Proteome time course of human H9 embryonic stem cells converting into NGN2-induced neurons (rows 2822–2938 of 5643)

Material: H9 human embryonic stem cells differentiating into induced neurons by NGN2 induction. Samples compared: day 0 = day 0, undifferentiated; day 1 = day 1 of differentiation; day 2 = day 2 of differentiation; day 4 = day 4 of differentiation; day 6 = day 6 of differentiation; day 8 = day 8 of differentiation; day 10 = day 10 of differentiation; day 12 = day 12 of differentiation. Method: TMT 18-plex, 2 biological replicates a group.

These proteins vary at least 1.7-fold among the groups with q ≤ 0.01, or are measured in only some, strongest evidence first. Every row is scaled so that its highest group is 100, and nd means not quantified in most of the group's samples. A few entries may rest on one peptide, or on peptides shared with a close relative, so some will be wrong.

| symbol | accession | name | day 0 | day 1 | day 2 | day 4 | day 6 | day 8 | day 10 | day 12 |
| --- | --- | --- | --- | --- | --- | --- | --- | --- | --- | --- |
| COIL | P38432 | Coilin | 100 | 68 | 71 | 60 | 51 | 27 | 45 | 50 |
| TASP1 | Q9H6P5 | Threonine aspartase 1 | 100 | 75 | 62 | 66 | 55 | 39 | 37 | 37 |
| PLCB1 | Q9NQ66 | 1-phosphatidylinositol 4,5-bisphosphate phosphodiesterase beta-1 | 30 | 50 | 92 | 100 | 90 | 75 | 83 | 90 |
| APH1B | Q8WW43 | Gamma-secretase subunit APH-1B | 33 | 37 | 36 | 46 | 64 | 82 | 92 | 100 |
| POLD3 | Q15054 | DNA polymerase delta subunit 3 | 100 | 92 | 99 | 79 | 76 | 54 | 50 | 43 |
| ATPAF2 | Q8N5M1 | ATP synthase mitochondrial F1 complex assembly factor 2 | 42 | 52 | 67 | 88 | 88 | 97 | 100 | 97 |
| TKFC | Q3LXA3 | Triokinase/FMN cyclase | 43 | 45 | 61 | 100 | 90 | 99 | 83 | 75 |
| SH2B1 | Q9NRF2 | SH2B adapter protein 1 | 35 | 36 | 47 | 61 | 76 | 64 | 76 | 100 |
| RRP12 | Q5JTH9 | RRP12-like protein | 100 | 72 | 50 | 63 | 56 | 35 | 32 | 41 |
| TMEM123 | Q8N131 | Porimin | 37 | 37 | 81 | 75 | 80 | 89 | 100 | 78 |
| LZIC | Q8WZA0 | Protein LZIC | 42 | 45 | 48 | 64 | 74 | 85 | 88 | 100 |
| RAD18 | Q9NS91 | E3 ubiquitin-protein ligase RAD18 | 100 | 84 | 71 | 51 | 43 | 46 | 46 | 39 |
| NKAP | Q8N5F7 | NF-kappa-B-activating protein | 68 | 71 | 79 | 89 | 100 | 35 | 27 | 81 |
| GALT | P07902 | Galactose-1-phosphate uridylyltransferase | 55 | 57 | 100 | 77 | 57 | 52 | 49 | 39 |
| CMPK1 | P30085 | UMP-CMP kinase | 44 | 42 | 48 | 61 | 66 | 86 | 100 | 92 |
| PTPRD | P23468 | Receptor-type tyrosine-protein phosphatase delta | 48 | 46 | 43 | 43 | 52 | 62 | 90 | 100 |
| SMARCC2 | Q8TAQ2 | SWI/SNF complex subunit SMARCC2 | 48 | 40 | 42 | 50 | 65 | 72 | 85 | 100 |
| NKIRAS2 | Q9NYR9 | NF-kappa-B inhibitor-interacting Ras-like protein 2 | 37 | 48 | 60 | 67 | 70 | 76 | 95 | 100 |
| NCAPH | Q15003 | Condensin complex subunit 2 | 81 | 93 | 100 | 70 | 68 | 48 | 45 | 43 |
| SPC24 | K7EMX1 | Isoform of Q8NBT2, Kinetochore protein Spc24 | 31 | 57 | 68 | 63 | 89 | 100 | 99 | 62 |
| MAGED2 | Q9UNF1 | Melanoma-associated antigen D2 | 75 | 53 | 40 | 84 | 79 | 98 | 100 | 73 |
| MAPK12 | P53778 | Mitogen-activated protein kinase 12 | 37 | 36 | 37 | 51 | 47 | 89 | 100 | 81 |
| UBR5 | O95071 | E3 ubiquitin-protein ligase UBR5 | 100 | 71 | 64 | 58 | 54 | 42 | 43 | 42 |
| RFLNB | Q8N5W9 | Refilin-B | 91 | 100 | 96 | 77 | 56 | 53 | 42 | 34 |
| NDUFB8 | O95169 | NADH dehydrogenase [ubiquinone] 1 beta subcomplex subunit 8, mitochondrial | 36 | 39 | 34 | 44 | 64 | 82 | 85 | 100 |
| P3H1 | Q32P28 | Prolyl 3-hydroxylase 1 | 89 | 79 | 100 | 80 | 71 | 58 | 47 | 39 |
| SLC25A53 | Q5H9E4 | Solute carrier family 25 member 53 | 38 | 46 | 48 | 57 | 69 | 79 | 90 | 100 |
| FZD3 | Q9NPG1 | Frizzled-3 | 34 | 38 | 43 | 55 | 77 | 74 | 84 | 100 |
| ADD3 | Q9UEY8 | Gamma-adducin | 92 | 91 | 100 | 80 | 69 | 45 | 43 | 42 |
| FUT8 | Q9BYC5 | Alpha-(1,6)-fucosyltransferase | 37 | 46 | 56 | 80 | 79 | 93 | 100 | 71 |
| HDLBP | Q00341 | Vigilin | 49 | 100 | 93 | 74 | 77 | 46 | 33 | 68 |
| DGKD | Q16760 | Diacylglycerol kinase delta | 39 | 44 | 74 | 82 | 74 | 81 | 96 | 100 |
| ST6GALNAC3 | Q8NDV1 | Alpha-N-acetylgalactosaminide alpha-2,6-sialyltransferase 3 | 87 | 91 | 100 | 55 | 54 | 40 | 43 | 34 |
| HERC3 | Q15034 | Probable E3 ubiquitin-protein ligase HERC3 | 63 | 33 | 46 | 67 | 87 | 79 | 100 | 99 |
| SEPHS1 | P49903 | Selenide, water dikinase 1 | 100 | 69 | 52 | 50 | 43 | 44 | 43 | 41 |
| UFC1 | Q9Y3C8 | Ubiquitin-fold modifier-conjugating enzyme 1 | 25 | 64 | 72 | 58 | 46 | 79 | 100 | 99 |
| NEIL3 | Q8TAT5 | Endonuclease 8-like 3 | 54 | 88 | 100 | 47 | 62 | 34 | 31 | 34 |
| DCTN6 | O00399 | Dynactin subunit 6 | 36 | 35 | 45 | 58 | 60 | 86 | 100 | 100 |
| RNF2 | Q99496 | E3 ubiquitin-protein ligase RING2 | 77 | 100 | 93 | 88 | 93 | 47 | 33 | 71 |
| PGAM5 | Q96HS1 | Serine/threonine-protein phosphatase PGAM5, mitochondrial | 100 | 84 | 87 | 72 | 62 | 50 | 48 | 42 |
| ZHX2 | Q9Y6X8 | Zinc fingers and homeoboxes protein 2 | 100 | 69 | 54 | 40 | 37 | 31 | 27 | 22 |
| MRPL30 | Q8TCC3 | Large ribosomal subunit protein uL30m | 48 | 89 | 80 | 98 | 100 | 47 | 28 | 73 |
| DRAM2 | Q6UX65 | DNA damage-regulated autophagy modulator protein 2 | 36 | 46 | 49 | 88 | 100 | 63 | 57 | 73 |
| PIK3AP1 | Q6ZUJ8 | Phosphoinositide 3-kinase adapter protein 1 | 100 | 79 | 67 | 38 | 39 | 68 | 66 | 55 |
| DDX24 | Q9GZR7 | ATP-dependent RNA helicase DDX24 | 100 | 75 | 60 | 45 | 41 | 40 | 40 | 38 |
| FNDC3A | Q9Y2H6 | Fibronectin type-III domain-containing protein 3A | 34 | 57 | 73 | 87 | 100 | 78 | 68 | 90 |
| PTBP2 | Q9UKA9 | Polypyrimidine tract-binding protein 2 | 58 | 45 | 36 | 45 | 54 | 63 | 71 | 100 |
| RFX5 | P48382 | DNA-binding protein RFX5 | 34 | 30 | 35 | 45 | 48 | 66 | 100 | 65 |
| ACSS2 | Q9NR19 | Acetyl-coenzyme A synthetase, cytoplasmic | 40 | 52 | 100 | 79 | 69 | 71 | 66 | 61 |
| EIF2S1 | P05198 | Eukaryotic translation initiation factor 2 subunit 1 | 100 | 61 | 54 | 56 | 57 | 28 | 35 | 43 |
| CDC42BPB | Q9Y5S2 | Serine/threonine-protein kinase MRCK beta | 43 | 42 | 44 | 57 | 66 | 67 | 87 | 100 |
| RALY | Q9UKM9 | RNA-binding protein Raly | 50 | 43 | 44 | 64 | 82 | 90 | 94 | 100 |
| MCM3 | P25205 | DNA replication licensing factor MCM3 | 100 | 90 | 76 | 60 | 57 | 51 | 44 | 43 |
| MSH2 | P43246 | DNA mismatch repair protein Msh2 | 100 | 75 | 59 | 48 | 49 | 42 | 41 | 43 |
| NCAPG | Q9BPX3 | Condensin complex subunit 3 | 95 | 96 | 100 | 69 | 62 | 45 | 42 | 42 |
| UTP11 | Q9Y3A2 | Probable U3 small nucleolar RNA-associated protein 11 | 100 | 74 | 49 | 45 | 41 | 34 | 31 | 34 |
| TRAK2 | O60296 | Trafficking kinesin-binding protein 2 | 39 | 49 | 66 | 66 | 70 | 93 | 100 | 98 |
| GNA11 | P29992 | Guanine nucleotide-binding protein subunit alpha-11 | 40 | 53 | 56 | 61 | 66 | 63 | 75 | 100 |
| MYO1D | O94832 | Unconventional myosin-Id | 60 | 95 | 100 | 84 | 69 | 52 | 47 | 43 |
| STX7 | O15400 | Syntaxin-7 | 43 | 50 | 54 | 57 | 59 | 94 | 100 | 89 |
| NTPCR | Q9BSD7 | Cancer-related nucleoside-triphosphatase | 48 | 42 | 56 | 100 | 81 | 77 | 81 | 72 |
| SH3BGRL | O75368 | Adapter SH3BGRL | 42 | 45 | 58 | 63 | 61 | 78 | 98 | 100 |
| SEMA6C | Q9H3T2 | Semaphorin-6C | 45 | 34 | 53 | 60 | 87 | 100 | 99 | 100 |
| BOK | Q9UMX3 | Bcl-2-related ovarian killer protein | 100 | 73 | 54 | 38 | 36 | 44 | 44 | 45 |
| RIOK2 | Q9BVS4 | Serine/threonine-protein kinase RIO2 | 100 | 92 | 73 | 93 | 90 | 52 | 43 | 43 |
| RPL3 | P39023 | Large ribosomal subunit protein uL3 | 100 | 75 | 62 | 50 | 44 | 51 | 48 | 41 |
| ACAD11 | Q709F0 | Acyl-CoA dehydrogenase family member 11 | 83 | 100 | 100 | 76 | 64 | 49 | 43 | 39 |
| ZFAND5 | O76080 | AN1-type zinc finger protein 5 | 100 | 77 | 43 | 31 | 40 | 41 | 39 | 40 |
| PLEKHA2 | Q9HB19 | Pleckstrin homology domain-containing family A member 2 | 100 | 62 | 35 | 37 | 36 | 38 | 33 | 32 |
| RPL13A | P40429 | Large ribosomal subunit protein uL13 | 100 | 86 | 71 | 56 | 49 | 51 | 49 | 42 |
| RNFT2 | Q96EX2 | E3 ubiquitin-protein ligase RNFT2 | 43 | 48 | 59 | 79 | 96 | 100 | 93 | 74 |
| EIF1AX | P47813 | Eukaryotic translation initiation factor 1A, X-chromosomal | 100 | 70 | 61 | 52 | 53 | 36 | 38 | 46 |
| NEU3 | Q9UQ49 | Sialidase-3 | 100 | 57 | 45 | 40 | 38 | 40 | 47 | 41 |
| WDR3 | Q9UNX4 | WD repeat-containing protein 3 | 100 | 67 | 58 | 55 | 48 | 40 | 39 | 41 |
| WIPI2 | Q9Y4P8 | WD repeat domain phosphoinositide-interacting protein 2 | 34 | 47 | 59 | 64 | 68 | 87 | 100 | 98 |
| HDGFL3 | Q9Y3E1 | Hepatoma-derived growth factor-related protein 3 | 42 | 41 | 36 | 40 | 42 | 78 | 87 | 100 |
| NRAS | P01111 | GTPase NRas | 34 | 29 | 31 | 42 | 43 | 66 | 100 | 76 |
| CDKAL1 | Q5VV42 | Threonylcarbamoyladenosine tRNA methylthiotransferase | 100 | 82 | 79 | 59 | 50 | 50 | 46 | 43 |
| PLCD3 | Q8N3E9 | 1-phosphatidylinositol 4,5-bisphosphate phosphodiesterase delta-3 | 41 | 53 | 100 | 94 | 70 | 63 | 64 | 63 |
| LIPA | P38571 | Lysosomal acid lipase/cholesteryl ester hydrolase | 81 | 68 | 96 | 100 | 86 | 28 | 29 | 43 |
| LRCH4 | O75427 | Leucine-rich repeat and calponin homology domain-containing protein 4 | 42 | 62 | 70 | 45 | 54 | 87 | 90 | 100 |
| ELL | P55199 | RNA polymerase II elongation factor ELL | 100 | 61 | 52 | 48 | 43 | 39 | 36 | 35 |
| RPS6KA5 | O75582 | Ribosomal protein S6 kinase alpha-5 | 44 | 48 | 61 | 93 | 100 | 97 | 95 | 88 |
| NT5DC3 | Q86UY8 | 5'-nucleotidase domain-containing protein 3 | 41 | 66 | 83 | 98 | 100 | 89 | 88 | 87 |
| DST | Q03001 | Dystonin | 55 | 43 | 49 | 60 | 68 | 81 | 93 | 100 |
| KCTD21 | Q4G0X4 | BTB/POZ domain-containing protein KCTD21 | 35 | 50 | 70 | 78 | 84 | 100 | 95 | 91 |
| UBE2Q2 | Q8WVN8 | Ubiquitin-conjugating enzyme E2 Q2 | 42 | 65 | 80 | 95 | 84 | 100 | 93 | 88 |
| CDK1 | P06493 | Cyclin-dependent kinase 1 | 71 | 94 | 100 | 71 | 70 | 47 | 46 | 43 |
| BBS1 | Q8NFJ9 | BBSome complex member BBS1 | 44 | 39 | 37 | 72 | 81 | 91 | 100 | 97 |
| RPL19 | P84098 | Large ribosomal subunit protein eL19 | 100 | 81 | 63 | 51 | 45 | 55 | 47 | 41 |
| PIK3C2A | O00443 | Phosphatidylinositol 4-phosphate 3-kinase C2 domain-containing subunit alpha | 100 | 87 | 66 | 48 | 47 | 45 | 44 | 45 |
| C11orf24 | Q96F05 | Uncharacterized protein C11orf24 | 31 | 88 | 100 | 78 | 67 | 94 | 88 | 81 |
| URB1 | O60287 | Nucleolar pre-ribosomal-associated protein 1 | 100 | 71 | 56 | 55 | 49 | 39 | 37 | 42 |
| SNAPC2 | Q13487 | snRNA-activating protein complex subunit 2 | 100 | 62 | 44 | 41 | 44 | 42 | 40 | 40 |
| DDX51 | Q8N8A6 | ATP-dependent RNA helicase DDX51 | 100 | 63 | 52 | 58 | 51 | 44 | 40 | 42 |
| MT-ND5 | P03915 | NADH-ubiquinone oxidoreductase chain 5 | 31 | 35 | 39 | 54 | 58 | 73 | 85 | 100 |
| AK3 | Q9UIJ7 | GTP:AMP phosphotransferase AK3, mitochondrial | 42 | 38 | 61 | 89 | 100 | 75 | 61 | 76 |
| SCRN1 | Q12765 | Secernin-1 | 39 | 52 | 78 | 78 | 71 | 94 | 89 | 100 |
| HSP90AB1 | P08238 | Heat shock protein HSP 90-beta | 100 | 71 | 48 | 35 | 32 | 39 | 35 | 32 |
| RRP15 | Q9Y3B9 | RRP15-like protein | 100 | 56 | 43 | 48 | 34 | 36 | 33 | 39 |
| RBM39 | Q14498 | RNA-binding protein 39 | 100 | 56 | 51 | 74 | 74 | 40 | 44 | 58 |
| TFAP4 | Q01664 | Transcription factor AP-4 | 100 | 74 | 56 | 60 | 67 | 46 | 39 | 38 |
| DUT | P33316 | Deoxyuridine 5'-triphosphate nucleotidohydrolase, mitochondrial | 96 | 92 | 100 | 72 | 59 | 46 | 50 | 44 |
| PIK3R1 | P27986 | Phosphatidylinositol 3-kinase regulatory subunit alpha | 40 | 42 | 48 | 67 | 72 | 92 | 100 | 97 |
| AGTRAP | Q6RW13 | Type-1 angiotensin II receptor-associated protein | 100 | 98 | 80 | 84 | 78 | 38 | 36 | 39 |
| COMMD5 | Q9GZQ3 | COMM domain-containing protein 5 | 45 | 50 | 57 | 90 | 100 | 97 | 99 | 100 |
| SAMHD1 | Q9Y3Z3 | Deoxynucleoside triphosphate triphosphohydrolase SAMHD1 | 100 | 93 | 80 | 59 | 50 | 43 | 48 | 54 |
| ZFP36L1 | Q07352 | mRNA decay activator protein ZFP36L1 | 87 | 68 | 52 | 100 | 55 | 56 | 42 | 27 |
| OTUD4 | Q01804 | OTU domain-containing protein 4 | 100 | 74 | 59 | 57 | 48 | 47 | 45 | 41 |
| DGUOK | Q16854 | Deoxyguanosine kinase, mitochondrial | 45 | 37 | 42 | 65 | 75 | 90 | 100 | 94 |
| PDSS1 | Q5T2R2 | All trans-polyprenyl-diphosphate synthase PDSS1 | 100 | 89 | 63 | 43 | 41 | 36 | 39 | 35 |
| KCNN1 | Q92952 | Small conductance calcium-activated potassium channel protein 1 | 31 | 42 | 48 | 64 | 80 | 100 | 96 | 89 |
| PXN | P49023 | Paxillin | 100 | 44 | 33 | 31 | 30 | 58 | 55 | 31 |
| RPL7A | P62424 | Large ribosomal subunit protein eL8 | 100 | 84 | 68 | 53 | 48 | 48 | 43 | 42 |
| CCM2 | Q9BSQ5 | Cerebral cavernous malformations 2 protein | 34 | 45 | 70 | 90 | 85 | 76 | 79 | 100 |
| THBS4 | P35443 | Thrombospondin-4 | 31 | 64 | 79 | 80 | 84 | 83 | 86 | 100 |
| CLNS1A | P54105 | Methylosome subunit pICln | 100 | 82 | 66 | 57 | 50 | 55 | 51 | 39 |